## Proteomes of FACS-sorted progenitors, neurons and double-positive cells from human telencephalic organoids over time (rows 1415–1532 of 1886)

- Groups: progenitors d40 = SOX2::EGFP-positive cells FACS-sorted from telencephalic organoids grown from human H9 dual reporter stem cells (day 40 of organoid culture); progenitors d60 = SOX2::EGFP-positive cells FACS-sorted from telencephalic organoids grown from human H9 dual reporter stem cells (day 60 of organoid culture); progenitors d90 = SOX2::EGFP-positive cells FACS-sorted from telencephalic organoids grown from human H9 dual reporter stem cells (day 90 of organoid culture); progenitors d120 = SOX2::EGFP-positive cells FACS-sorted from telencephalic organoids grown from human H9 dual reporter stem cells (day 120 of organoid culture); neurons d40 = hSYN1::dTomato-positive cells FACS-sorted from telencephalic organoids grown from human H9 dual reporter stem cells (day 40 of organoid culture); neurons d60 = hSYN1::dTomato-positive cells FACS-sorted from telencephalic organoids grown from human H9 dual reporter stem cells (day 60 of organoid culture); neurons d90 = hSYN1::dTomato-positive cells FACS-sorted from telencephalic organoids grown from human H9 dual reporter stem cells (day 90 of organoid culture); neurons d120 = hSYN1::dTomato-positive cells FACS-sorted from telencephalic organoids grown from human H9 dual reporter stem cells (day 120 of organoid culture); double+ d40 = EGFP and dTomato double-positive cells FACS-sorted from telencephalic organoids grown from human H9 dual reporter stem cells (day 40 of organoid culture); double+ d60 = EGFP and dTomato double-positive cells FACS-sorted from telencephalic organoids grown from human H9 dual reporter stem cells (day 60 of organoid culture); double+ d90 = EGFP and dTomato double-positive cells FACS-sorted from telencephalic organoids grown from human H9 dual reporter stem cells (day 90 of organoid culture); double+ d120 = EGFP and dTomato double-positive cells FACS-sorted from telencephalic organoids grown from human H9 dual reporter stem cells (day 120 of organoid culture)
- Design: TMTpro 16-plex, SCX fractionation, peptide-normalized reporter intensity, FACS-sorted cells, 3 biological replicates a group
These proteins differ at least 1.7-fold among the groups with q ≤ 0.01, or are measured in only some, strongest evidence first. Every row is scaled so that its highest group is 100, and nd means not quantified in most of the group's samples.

| Gene | Protein id | Name | progenitors d40 | progenitors d60 | progenitors d90 | progenitors d120 | neurons d40 | neurons d60 | neurons d90 | neurons d120 | double+ d40 | double+ d60 | double+ d90 | double+ d120 |
| --- | --- | --- | --- | --- | --- | --- | --- | --- | --- | --- | --- | --- | --- | --- |
| PRMT3 | O60678 | Protein arginine N-methyltransferase 3 | 100 | 85 | 79 | 86 | 54 | 63 | 63 | 57 | 74 | 73 | 82 | 83 |
| AHDC1 | Q5TGY3 | Transcription factor Gibbin | 57 | 53 | 66 | 66 | 100 | 89 | 87 | 90 | 85 | 77 | 74 | 70 |
| CBX4 | O00257 | E3 SUMO-protein ligase CBX4 | 56 | 72 | 75 | 74 | 82 | 86 | 100 | 97 | 73 | 79 | 74 | 79 |
| PBXIP1 | Q96AQ6 | Pre-B-cell leukemia transcription factor-interacting protein 1 | 82 | 89 | 92 | 79 | 57 | 55 | 46 | 52 | 60 | 69 | 100 | 93 |
| FTSJ3 | Q8IY81 | pre-rRNA 2'-O-ribose RNA methyltransferase FTSJ3 | 100 | 80 | 80 | 66 | 55 | 60 | 66 | 61 | 59 | 63 | 71 | 60 |
| ETNK1 | Q9HBU6 | Ethanolamine kinase 1 | 56 | 67 | 56 | 51 | 97 | 79 | 71 | 56 | 100 | 83 | 60 | 56 |
| FLNC | Q14315 | Filamin-C | 52 | 57 | 84 | 100 | 43 | 45 | 47 | 87 | 54 | 52 | 84 | 85 |
| BMPR2 | Q13873 | Bone morphogenetic protein receptor type-2 | 53 | 57 | 61 | 67 | 88 | 88 | 85 | 100 | 92 | 82 | 78 | 72 |
| NXN | Q6DKJ4 | Nucleoredoxin | 100 | 77 | 80 | 81 | 65 | 57 | 71 | 77 | 77 | 73 | 88 | 89 |
| GIT2 | Q14161 | ARF GTPase-activating protein GIT2 | 66 | 67 | 71 | 87 | 52 | 51 | 63 | 81 | 61 | 57 | 91 | 100 |
| RAP2B | P61225 | Ras-related protein Rap-2b | 97 | 85 | 80 | 84 | 64 | 56 | 74 | 82 | 64 | 67 | 84 | 100 |
| HMG20A | Q9NP66 | High mobility group protein 20A | 48 | 67 | 67 | 69 | 100 | 95 | 78 | 93 | 83 | 78 | 60 | 63 |
| TXNIP | Q9H3M7 | Thioredoxin-interacting protein | 96 | 75 | 83 | 100 | 46 | 50 | 85 | 78 | 57 | 56 | 93 | 89 |
| MTHFD1L | Q6UB35 | Monofunctional C1-tetrahydrofolate synthase, mitochondrial | 99 | 100 | 85 | 73 | 71 | 89 | 82 | 55 | 71 | 76 | 74 | 66 |
| LGALS3BP | Q08380 | Galectin-3-binding protein | 81 | 82 | 84 | 77 | 64 | 53 | 64 | 91 | 64 | 71 | 100 | 95 |
| BROX | Q5VW32 | BRO1 domain-containing protein BROX | 66 | 81 | 84 | 100 | 56 | 62 | 54 | 70 | 70 | 71 | 80 | 100 |
| ATP1A1 | P05023 | Sodium/potassium-transporting ATPase subunit alpha-1 | 100 | 72 | 76 | 61 | 55 | 53 | 59 | 65 | 62 | 62 | 68 | 65 |
| PTBP3 | O95758 | Polypyrimidine tract-binding protein 3 | 40 | 36 | 49 | 33 | 100 | 65 | 48 | 43 | 64 | 46 | 50 | 46 |
| ALDH1A2 | O94788 | Retinal dehydrogenase 2 | 100 | 50 | 44 | 38 | 44 | 47 | 63 | 53 | 42 | 45 | 50 | 44 |
| SRPK1 | Q96SB4 | SRSF protein kinase 1 | 100 | 65 | 65 | 62 | 57 | 63 | 61 | 49 | 57 | 58 | 59 | 58 |
| ACAA2 | P42765 | 3-ketoacyl-CoA thiolase, mitochondrial | 65 | 79 | 83 | 100 | 52 | 73 | 66 | 70 | 56 | 76 | 77 | 84 |
| NFIA | Q12857 | Nuclear factor 1 A-type | 59 | 78 | 84 | 100 | 50 | 96 | 64 | 53 | 51 | 94 | 84 | 93 |
| ZNF146 | Q15072 | Zinc finger protein OZF | 85 | 85 | 78 | 100 | 64 | 58 | 50 | 66 | 69 | 64 | 57 | 73 |
| ADGRG1 | Q9Y653 | Adhesion G-protein coupled receptor G1 | 66 | 75 | 73 | 80 | 86 | 60 | 51 | 55 | 87 | 77 | 94 | 100 |
| LRATD2 | Q96KN1 | Protein LRATD2 | 63 | 62 | 64 | 100 | 46 | 94 | 65 | 45 | 42 | 58 | 77 | 94 |
| CYLD | Q9NQC7 | Ubiquitin carboxyl-terminal hydrolase CYLD | 47 | 42 | 46 | 41 | 79 | 56 | 84 | 100 | 84 | 53 | 70 | 67 |
| SSBP4 | Q9BWG4 | Single-stranded DNA-binding protein 4 | 100 | 60 | 69 | 50 | 77 | 55 | 79 | 62 | 59 | 54 | 63 | 47 |
| UTP23 | Q9BRU9 | rRNA-processing protein UTP23 homolog | 85 | 100 | 97 | 88 | 64 | 68 | 73 | 84 | 54 | 65 | 64 | 70 |
| TMEM97 | Q5BJF2 | Sigma intracellular receptor 2 | 100 | 32 | 39 | 32 | 31 | 40 | 53 | 35 | 33 | 50 | 55 | 38 |
| PRPS2 | P11908 | Ribose-phosphate pyrophosphokinase 2 | 100 | 70 | 78 | 78 | 56 | 56 | 55 | 61 | 68 | 58 | 75 | 76 |
| SMAD2 | Q15796 | Mothers against decapentaplegic homolog 2 | 76 | 83 | 100 | 97 | 57 | 57 | 56 | 59 | 68 | 68 | 74 | 75 |
| TERF2IP | Q9NYB0 | Telomeric repeat-binding factor 2-interacting protein 1 | 60 | 55 | 59 | 59 | 81 | 80 | 100 | 90 | 67 | 65 | 70 | 71 |
| SHC3 | Q92529 | SHC-transforming protein 3 | 48 | 68 | 72 | 63 | 72 | 63 | 100 | 100 | 61 | 78 | 90 | 83 |
| PPP1R9B | Q96SB3 | Neurabin-2 | 55 | 54 | 63 | 74 | 100 | 76 | 73 | 81 | 86 | 78 | 71 | 77 |
| WDR35 | Q9P2L0 | WD repeat-containing protein 35 | 97 | 85 | 78 | 89 | 74 | 70 | 50 | 58 | 100 | 82 | 76 | 75 |
| GYS1 | P13807 | Glycogen [starch] synthase, muscle | 76 | 66 | 100 | 98 | 74 | 57 | 61 | 74 | 86 | 79 | 92 | 86 |
| PTPN13 | Q12923 | Tyrosine-protein phosphatase non-receptor type 13 | 100 | 59 | 63 | 65 | 43 | 43 | 52 | 51 | 54 | 50 | 57 | 62 |
| RBMXL1 | Q96E39 | RNA binding motif protein, X-linked-like-1 | 57 | 67 | 65 | 65 | 78 | 75 | 95 | 100 | 59 | 69 | 75 | 82 |
| POLB | P06746 | DNA polymerase beta | 56 | 67 | 67 | 69 | 100 | 81 | 79 | 86 | 85 | 75 | 65 | 64 |
| POC1A | Q8NBT0 | POC1 centriolar protein homolog A | 83 | 99 | 95 | 100 | 66 | 60 | 54 | 62 | 72 | 74 | 77 | 80 |
| DDX51 | Q8N8A6 | ATP-dependent RNA helicase DDX51 | 100 | 53 | 68 | 66 | 45 | 55 | 71 | 59 | 51 | 63 | 68 | 62 |
| GALT | P07902 | Galactose-1-phosphate uridylyltransferase | 100 | 79 | 66 | 44 | 56 | 60 | 52 | 39 | 69 | 76 | 61 | 38 |
| THTPA | Q9BU02 | Thiamine-triphosphatase | 100 | 60 | 71 | 73 | 57 | 56 | 61 | 76 | 62 | 62 | 74 | 76 |
| SOX11 | P35716 | Transcription factor SOX-11 | 62 | 68 | 69 | 69 | 55 | 56 | 100 | 99 | 61 | 69 | 64 | 66 |
| PFN2 | P35080 | Profilin-2 | 49 | 42 | 55 | 67 | 64 | 63 | 60 | 59 | 62 | 51 | 80 | 100 |
| CBR3 | O75828 | Carbonyl reductase [NADPH] 3 | 51 | 56 | 71 | 96 | 49 | 51 | 60 | 76 | 48 | 51 | 85 | 100 |
| KIFAP3 | Q92845 | Kinesin-associated protein 3 | 50 | 53 | 56 | 60 | 94 | 100 | 67 | 73 | 80 | 75 | 66 | 69 |
| ACAT2 | Q9BWD1 | Acetyl-CoA acetyltransferase, cytosolic | 56 | 93 | 74 | 59 | 96 | 100 | 63 | 50 | 99 | 89 | 65 | 54 |
| AUH | Q13825 | Methylglutaconyl-CoA hydratase, mitochondrial | 57 | 61 | 67 | 69 | 100 | 94 | 89 | 90 | 82 | 78 | 64 | 68 |
| MMAB | Q96EY8 | Corrinoid adenosyltransferase MMAB | 100 | 91 | 78 | 58 | 73 | 88 | 79 | 57 | 80 | 88 | 79 | 65 |
| CCDC25 | Q86WR0 | Coiled-coil domain-containing protein 25 | 100 | 82 | 78 | 73 | 54 | 51 | 54 | 51 | 67 | 68 | 67 | 61 |
| TMSB4X | P62328 | Thymosin beta-4 | 55 | 73 | 66 | 64 | 54 | 77 | 81 | 100 | 69 | 88 | 81 | 69 |
| ZEB2 | O60315 | Zinc finger E-box-binding homeobox 2 | 50 | 48 | 78 | 73 | 66 | 100 | 83 | 65 | 69 | 78 | 79 | 87 |
| TMLHE | Q9NVH6 | Trimethyllysine dioxygenase, mitochondrial | 57 | 100 | 68 | 69 | 70 | 96 | 77 | 70 | 69 | 94 | 69 | 69 |
| FNBP1 | Q96RU3 | Formin-binding protein 1 | 65 | 86 | 95 | 100 | 61 | 57 | 54 | 82 | 70 | 76 | 82 | 94 |
| C1orf174 | Q8IYL3 | UPF0688 protein C1orf174 | 78 | 55 | 100 | 59 | 32 | 42 | 80 | 68 | 39 | 50 | 63 | 52 |
| WBP4 | O75554 | WW domain-binding protein 4 | 100 | 93 | 86 | 78 | 63 | 71 | 65 | 53 | 69 | 81 | 73 | 71 |
| AIDA | Q96BJ3 | Axin interactor, dorsalization-associated protein | 77 | 67 | 86 | 90 | 57 | 56 | 61 | 80 | 66 | 66 | 88 | 100 |
| PXMP2 | Q9NR77 | Peroxisomal membrane protein 2 | 100 | 75 | 67 | 73 | 52 | 43 | 47 | 40 | 72 | 57 | 77 | 73 |
| MPC2 | O95563 | Mitochondrial pyruvate carrier 2 | 56 | 65 | 60 | 68 | 73 | 100 | 86 | 78 | 69 | 76 | 71 | 74 |
| LDB1 | Q86U70 | LIM domain-binding protein 1 | 62 | 82 | 64 | 65 | 100 | 88 | 61 | 62 | 83 | 65 | 49 | 51 |
| SUN2 | Q9UH99 | SUN domain-containing protein 2 | 53 | 70 | 84 | 86 | 85 | 85 | 87 | 94 | 86 | 100 | 82 | 83 |
| ARHGAP5 | Q13017 | Rho GTPase-activating protein 5 | 79 | 94 | 93 | 100 | 68 | 68 | 56 | 59 | 70 | 80 | 90 | 100 |
| NPC2 | P61916 | NPC intracellular cholesterol transporter 2 | 94 | 100 | 73 | 58 | 68 | 71 | 67 | 72 | 80 | 97 | 96 | 82 |
| DYNC2H1 | Q8NCM8 | Cytoplasmic dynein 2 heavy chain 1 | 100 | 86 | 79 | 82 | 75 | 66 | 57 | 62 | 85 | 71 | 80 | 79 |
| LNPEP | Q9UIQ6 | Leucyl-cystinyl aminopeptidase | 100 | 65 | 71 | 68 | 53 | 48 | 48 | 57 | 62 | 64 | 74 | 73 |
| MTRES1 | Q9P0P8 | Mitochondrial transcription rescue factor 1 | 51 | 64 | 53 | 54 | 64 | 93 | 100 | 84 | 58 | 66 | 66 | 60 |
| ELOVL5 | Q9NYP7 | Very long chain fatty acid elongase 5 | 100 | 48 | 61 | 48 | 44 | 43 | 56 | 41 | 37 | 47 | 60 | 50 |
| IFT172 | Q9UG01 | Intraflagellar transport protein 172 homolog | 100 | 68 | 71 | 71 | 63 | 48 | 44 | 54 | 66 | 63 | 64 | 64 |
| DNAJB6 | O75190 | DnaJ homolog subfamily B member 6 | 57 | 67 | 72 | 79 | 100 | 93 | 87 | 96 | 88 | 72 | 77 | 84 |
| ADA | P00813 | Adenosine deaminase | 100 | 84 | 69 | 72 | 55 | 69 | 61 | 48 | 66 | 73 | 64 | 76 |
| MTMR2 | Q13614 | Phosphatidylinositol-3,5-bisphosphate 3-phosphatase MTMR2 | 78 | 48 | 75 | 87 | 71 | 66 | 74 | 100 | 66 | 63 | 81 | 93 |
| SSR4 | P51571 | Translocon-associated protein subunit delta | 31 | 100 | 79 | 98 | 87 | 77 | 58 | 76 | 94 | 91 | 65 | 85 |
| CDAN1 | Q8IWY9 | Codanin-1 | 100 | 62 | 68 | 58 | 39 | 46 | 57 | 56 | 46 | 57 | 68 | 76 |
| BORCS6 | Q96GS4 | BLOC-1-related complex subunit 6 | 50 | 59 | 65 | 67 | 100 | 83 | 85 | 89 | 85 | 78 | 66 | 76 |
| NUDT15 | Q9NV35 | Nucleotide triphosphate diphosphatase NUDT15 | 100 | 58 | 69 | 64 | 45 | 49 | 59 | 57 | 55 | 54 | 59 | 60 |
| CERS6 | Q6ZMG9 | Ceramide synthase 6 | 51 | 67 | 68 | 83 | 79 | 97 | 99 | 100 | 74 | 84 | 75 | 87 |
| GLUD1 | P00367 | Glutamate dehydrogenase 1, mitochondrial | 71 | 100 | 71 | 71 | 70 | 69 | 57 | 58 | 75 | 81 | 73 | 71 |
| CTIF | O43310 | CBP80/20-dependent translation initiation factor | 57 | 55 | 54 | 50 | 100 | 73 | 77 | 70 | 82 | 64 | 64 | 58 |
| FAM241B | Q96D05 | Protein FAM241B | 52 | 43 | 63 | 42 | 83 | 79 | 100 | 93 | 65 | 68 | 71 | 58 |
| CELSR2 | Q9HCU4 | Cadherin EGF LAG seven-pass G-type receptor 2 | 100 | 79 | 79 | 69 | 53 | 53 | 66 | 65 | 65 | 78 | 97 | 80 |
| DPP7 | Q9UHL4 | Dipeptidyl peptidase 2 | 56 | 79 | 70 | 67 | 47 | 59 | 66 | 88 | 44 | 61 | 100 | 79 |
| RAVER2 | Q9HCJ3 | Ribonucleoprotein PTB-binding 2 | 34 | 100 | 69 | 61 | 43 | 46 | 36 | 31 | 53 | 58 | 51 | 49 |
| PSPH | P78330 | Phosphoserine phosphatase | 100 | 90 | 86 | 71 | 54 | 59 | 56 | 54 | 71 | 76 | 86 | 67 |
| NFATC2IP | Q8NCF5 | NFATC2-interacting protein | 84 | 98 | 89 | 100 | 72 | 61 | 54 | 51 | 63 | 66 | 70 | 74 |
| BAG3 | O95817 | BAG family molecular chaperone regulator 3 | 89 | 79 | 100 | 75 | 53 | 70 | 81 | 81 | 68 | 79 | 94 | 82 |
| DCTD | P32321 | Deoxycytidylate deaminase | 98 | 97 | 99 | 100 | 64 | 55 | 52 | 66 | 75 | 74 | 79 | 78 |
| MCEE | Q96PE7 | Methylmalonyl-CoA epimerase, mitochondrial | 45 | 88 | 65 | 79 | 86 | 100 | 76 | 84 | 75 | 83 | 76 | 72 |
| TMEM230 | Q96A57 | Transmembrane protein 230 | 100 | 46 | 56 | 57 | 34 | 39 | 62 | 48 | 44 | 47 | 64 | 68 |
| TRAF3IP1 | Q8TDR0 | TRAF3-interacting protein 1 | 100 | 83 | 83 | 78 | 70 | 62 | 54 | 64 | 85 | 67 | 71 | 71 |
| RFX3 | P48380 | Transcription factor RFX3 | 100 | 79 | 79 | 78 | 77 | 62 | 68 | 55 | 83 | 69 | 79 | 76 |
| POLR1F | Q3B726 | DNA-directed RNA polymerase I subunit RPA43 | 100 | 46 | 46 | 41 | 39 | 39 | 51 | 35 | 34 | 40 | 60 | 45 |
| PPM1E | Q8WY54 | Protein phosphatase 1E | 53 | 53 | 55 | 55 | 100 | 87 | 76 | 63 | 83 | 70 | 59 | 61 |
| MACO1 | Q8N5G2 | Macoilin | 57 | 63 | 68 | 67 | 96 | 97 | 99 | 100 | 78 | 87 | 77 | 74 |
| MTURN | Q8N3F0 | Maturin | 44 | 64 | 73 | 70 | 83 | 83 | 76 | 100 | 71 | 73 | 96 | 78 |
| CNKSR2 | Q8WXI2 | Connector enhancer of kinase suppressor of ras 2 | 61 | 52 | 55 | 55 | 78 | 72 | 84 | 100 | 69 | 67 | 78 | 66 |
| ERLIN2 | O94905 | Erlin-2 | 100 | 93 | 93 | 82 | 76 | 62 | 57 | 70 | 87 | 81 | 90 | 80 |
| ARHGAP39 | Q9C0H5 | Rho GTPase-activating protein 39 | 69 | 48 | 57 | 57 | 100 | 87 | 86 | 86 | 82 | 73 | 69 | 63 |
| ZNF821 | O75541 | Zinc finger protein 821 | 62 | 57 | 64 | 70 | 91 | 86 | 88 | 100 | 73 | 75 | 70 | 68 |
| DCAF16 | Q9NXF7 | DDB1- and CUL4-associated factor 16 | 62 | 100 | 89 | 81 | 58 | 57 | 52 | 55 | 70 | 73 | 64 | 66 |
| LETMD1 | Q6P1Q0 | LETM1 domain-containing protein 1 | 36 | 55 | 63 | 57 | 83 | 95 | 83 | 100 | 70 | 73 | 70 | 63 |
| KIF5A | Q12840 | Kinesin heavy chain isoform 5A | 57 | 72 | 63 | 72 | 96 | 100 | 76 | 70 | 95 | 99 | 77 | 85 |
| ALDH1L2 | Q3SY69 | Mitochondrial 10-formyltetrahydrofolate dehydrogenase | 54 | 79 | 80 | 79 | 72 | 79 | 84 | 87 | 66 | 97 | 100 | 97 |
| TFAM | Q00059 | Transcription factor A, mitochondrial | 51 | 87 | 63 | 67 | 84 | 100 | 77 | 80 | 74 | 85 | 58 | 60 |
| SLC25A53 | Q5H9E4 | Solute carrier family 25 member 53 | 89 | 59 | 52 | 49 | 90 | 86 | 88 | 69 | 100 | 74 | 63 | 58 |
| SYNE2 | Q8WXH0 | Nesprin-2 | 87 | 100 | 85 | 93 | 57 | 69 | 67 | 65 | 67 | 87 | 82 | 81 |
| NUDT4 | Q9NZJ9 | Diphosphoinositol polyphosphate phosphohydrolase 2 | 80 | 79 | 93 | 71 | 45 | 61 | 82 | 100 | 55 | 78 | 86 | 81 |
| TRAPPC6B | Q86SZ2 | Trafficking protein particle complex subunit 6B | 55 | 74 | 67 | 74 | 100 | 97 | 73 | 79 | 92 | 86 | 67 | 71 |
| C3orf38 | Q5JPI3 | Uncharacterized protein C3orf38 | 83 | 100 | 81 | 92 | 70 | 59 | 54 | 64 | 74 | 74 | 73 | 80 |
| ATP5F1E | P56381 | ATP synthase F(1) complex subunit epsilon, mitochondrial | 45 | 74 | 54 | 59 | 83 | 100 | 60 | 77 | 68 | 70 | 52 | 57 |
| CDS2 | O95674 | Phosphatidate cytidylyltransferase 2 | 100 | 64 | 58 | 48 | 82 | 80 | 79 | 60 | 68 | 67 | 73 | 54 |
| IKBKB | O14920 | Inhibitor of nuclear factor kappa-B kinase subunit beta | 99 | 86 | 89 | 100 | 60 | 62 | 51 | 68 | 69 | 84 | 98 | 96 |
| H1-2 | P16403 | Histone H1.2 | 73 | 88 | 91 | 100 | 61 | 56 | 54 | 73 | 57 | 75 | 78 | 86 |
| ADD3 | Q9UEY8 | Gamma-adducin | 100 | 77 | 83 | 89 | 62 | 64 | 54 | 68 | 71 | 65 | 79 | 96 |
| PACSIN3 | Q9UKS6 | Protein kinase C and casein kinase substrate in neurons protein 3 | 89 | 95 | 89 | 100 | 60 | 49 | 44 | 56 | 55 | 67 | 85 | 84 |
| VRK3 | Q8IV63 | Serine/threonine-protein kinase VRK3 | 67 | 74 | 79 | 100 | 59 | 56 | 42 | 61 | 79 | 74 | 61 | 70 |
| PTK7 | Q13308 | Inactive tyrosine-protein kinase 7 | 100 | 80 | 75 | 73 | 53 | 49 | 56 | 74 | 59 | 59 | 69 | 74 |
| ATL2 | Q8NHH9 | Atlastin-2 | 53 | 54 | 58 | 62 | 95 | 100 | 85 | 80 | 85 | 69 | 57 | 63 |